# Proteome of Saccharomyces cerevisiae P1 colonies and their whi2 and psr1 psr2 deletion mutants

Colonies of the Saccharomyces cerevisiae strain P1 and of derived strains lacking WHI2 or both PSR1 and PSR2 were grown for four days on agar medium with glycerol and ethanol as carbon sources. The whole colony biomass was then harvested. Whi2 forms a complex with the related phosphatases Psr1 and Psr2. This complex is known to support the Msn2/Msn4-driven general stress response and to help restrain growth signalling when nutrients run low.

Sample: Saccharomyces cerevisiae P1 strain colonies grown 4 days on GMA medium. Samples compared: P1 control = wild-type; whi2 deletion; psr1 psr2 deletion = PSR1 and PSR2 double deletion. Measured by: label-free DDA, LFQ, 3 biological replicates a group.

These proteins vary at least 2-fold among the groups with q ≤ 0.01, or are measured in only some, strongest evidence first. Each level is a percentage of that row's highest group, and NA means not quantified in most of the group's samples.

CPR2 (Peptidyl-prolyl cis-trans isomerase B): P1 control = 100, whi2 deletion = 16, psr1 psr2 deletion = 12; PST1 (Cell wall mannoprotein PST1): P1 control = 100, whi2 deletion = 33, psr1 psr2 deletion = 25; TKL2 (Transketolase 2): P1 control = 100, whi2 deletion = 41, psr1 psr2 deletion = 30; ADH6 (NADP-dependent alcohol dehydrogenase 6): P1 control = 32, whi2 deletion = 85, psr1 psr2 deletion = 100; YGP1 (Protein YGP1): P1 control = 100, whi2 deletion = 40, psr1 psr2 deletion = 34; SSA4 (Heat shock protein SSA4): P1 control = 100, whi2 deletion = 45, psr1 psr2 deletion = 34; PMA2 (Plasma membrane ATPase 2): P1 control = 100, whi2 deletion = 36, psr1 psr2 deletion = 29; ECM38 (Glutathione hydrolase proenzyme): P1 control = 100, whi2 deletion = 40, psr1 psr2 deletion = 31; SAG1 (Alpha-agglutinin): P1 control = 100, whi2 deletion = 42, psr1 psr2 deletion = 34; YDL218W (Uncharacterized membrane protein YDL218W): P1 control = 100, whi2 deletion = 68, psr1 psr2 deletion = 30; POX1 (Acyl-coenzyme A oxidase): P1 control = 39, whi2 deletion = 91, psr1 psr2 deletion = 100; ALD3 (Aldehyde dehydrogenase [NAD(P)+] 2): P1 control = 100, whi2 deletion = 56, psr1 psr2 deletion = 41.
GPH1 (Glycogen phosphorylase): P1 control = 100, whi2 deletion = 54, psr1 psr2 deletion = 43; GND2 (6-phosphogluconate dehydrogenase, decarboxylating 2): P1 control = 100, whi2 deletion = 55, psr1 psr2 deletion = 37; TDH1 (Glyceraldehyde-3-phosphate dehydrogenase 1): P1 control = 100, whi2 deletion = 50, psr1 psr2 deletion = 42; SFM1 (Protein arginine N-methyltransferase SFM1): P1 control = 41, whi2 deletion = 89, psr1 psr2 deletion = 100; GAD1 (Glutamate decarboxylase): P1 control = 100, whi2 deletion = 55, psr1 psr2 deletion = 45; PLB3 (Lysophospholipase 3): P1 control = 100, whi2 deletion = 40, psr1 psr2 deletion = 39; GRE2 (NADPH-dependent methylglyoxal reductase GRE2): P1 control = 47, whi2 deletion = 88, psr1 psr2 deletion = 100; REE1 (Regulation of enolase protein 1): P1 control = 41, whi2 deletion = 74, psr1 psr2 deletion = 100; CTT1 (Catalase T): P1 control = 100, whi2 deletion = 57, psr1 psr2 deletion = 45; MSC1 (Meiotic sister chromatid recombination protein 1): P1 control = 100, whi2 deletion = 60, psr1 psr2 deletion = 46; MBR1 (Mitochondrial biogenesis regulation protein 1): P1 control = 100, whi2 deletion = 48, psr1 psr2 deletion = 46; GCY1 (Glycerol 2-dehydrogenase (NADP(+))): P1 control = 100, whi2 deletion = 57, psr1 psr2 deletion = 47.
YJR096W (Uncharacterized oxidoreductase YJR096W): P1 control = 100, whi2 deletion = 52, psr1 psr2 deletion = 46; THI5 (4-amino-5-hydroxymethyl-2-methylpyrimidine phosphate synthase THI5): P1 control = 100, whi2 deletion = 58, psr1 psr2 deletion = 47; SSE2 (Heat shock protein homolog SSE2): P1 control = 100, whi2 deletion = 59, psr1 psr2 deletion = 47; YMR090W (UPF0659 protein YMR090W): P1 control = 100, whi2 deletion = 60, psr1 psr2 deletion = 49; IDI1 (Isopentenyl-diphosphate delta-isomerase): P1 control = 49, whi2 deletion = 94, psr1 psr2 deletion = 100; GRE1 (Protein GRE1): P1 control = 100, whi2 deletion = 66, psr1 psr2 deletion = 44; YPL225W (Protein PBDC1 homolog): P1 control = 44, whi2 deletion = 100, psr1 psr2 deletion = 98; SCW11 (Probable family 17 glucosidase SCW11): P1 control = 100, whi2 deletion = 52, psr1 psr2 deletion = 46; ALY2 (Arrestin-related trafficking adapter 3): P1 control = 39, whi2 deletion = 100, psr1 psr2 deletion = 100; ASF1 (Histone chaperone ASF1): P1 control = 46, whi2 deletion = 80, psr1 psr2 deletion = 100; LEE1 (Zinc finger protein LEE1): P1 control = 100, whi2 deletion = 61, psr1 psr2 deletion = 44; NNT1 (Protein N-terminal and lysine N-methyltransferase EFM7): P1 control = 45, whi2 deletion = 82, psr1 psr2 deletion = 100.
CTS1 (Endochitinase): P1 control = 100, whi2 deletion = 46, psr1 psr2 deletion = 45; STF2 (ATPase-stabilizing factor 15 kDa protein): P1 control = 100, whi2 deletion = 53, psr1 psr2 deletion = 40; TAH1 (TPR repeat-containing protein associated with Hsp90): P1 control = 46, whi2 deletion = 59, psr1 psr2 deletion = 100; UFD4 (Ubiquitin fusion degradation protein 4): P1 control = 100, whi2 deletion = 61, psr1 psr2 deletion = 38; EXG1 (Glucan 1,3-beta-glucosidase I/II): P1 control = 100, whi2 deletion = 56, psr1 psr2 deletion = 47; HCH1 (Hsp90 co-chaperone HCH1): P1 control = 45, whi2 deletion = 79, psr1 psr2 deletion = 100; PCC1 (EKC/KEOPS complex subunit PCC1): P1 control = 49, whi2 deletion = 86, psr1 psr2 deletion = 100; ADH2 (Alcohol dehydrogenase 2): P1 control = 49, whi2 deletion = 100, psr1 psr2 deletion = 97; FMP16 (Protein FMP16, mitochondrial): P1 control = 100, whi2 deletion = 54, psr1 psr2 deletion = 40; KCS1 (Inositol hexakisphosphate kinase 1): P1 control = 49, whi2 deletion = 100, psr1 psr2 deletion = 86; SNZ1 (Pyridoxal 5'-phosphate synthase subunit SNZ1): P1 control = 50, whi2 deletion = 81, psr1 psr2 deletion = 100; SLK19 (Kinetochore protein SLK19): P1 control = 46, whi2 deletion = 78, psr1 psr2 deletion = 100.
SPS100 (Sporulation-specific wall maturation protein): P1 control = 100, whi2 deletion = 83, psr1 psr2 deletion = 50; SCS7 (Ceramide very long chain fatty acid hydroxylase SCS7): P1 control = 49, whi2 deletion = 85, psr1 psr2 deletion = 100; YKL065W-A (Uncharacterized protein YKL065W-A): P1 control = 100, whi2 deletion = 64, psr1 psr2 deletion = 44; SFP1 (Transcription factor SFP1): P1 control = 49, whi2 deletion = 59, psr1 psr2 deletion = 100; KTR6 (Mannosyltransferase KTR6): P1 control = 100, whi2 deletion = 50, psr1 psr2 deletion = 62; DDR48 (Stress protein DDR48): P1 control = 100, whi2 deletion = 72, psr1 psr2 deletion = 49; NNF1 (Kinetochore-associated protein NNF1): P1 control = 48, whi2 deletion = 100, psr1 psr2 deletion = 96.

Many proteins of the general stress response are highest in the parental strain and reduced in both deletion strains. These include catalase T (CTT1), the chaperones SSA4 and SSE2, glycogen phosphorylase (GPH1), GRE1, YGP1 and TDH1, which fits loss of complex-dependent stress signalling. A smaller set shows the opposite pattern, with higher levels in the mutants: ADH6, POX1, GRE2 and REE1. Each mutant is a single engineered strain, so some differences could reflect clonal variation.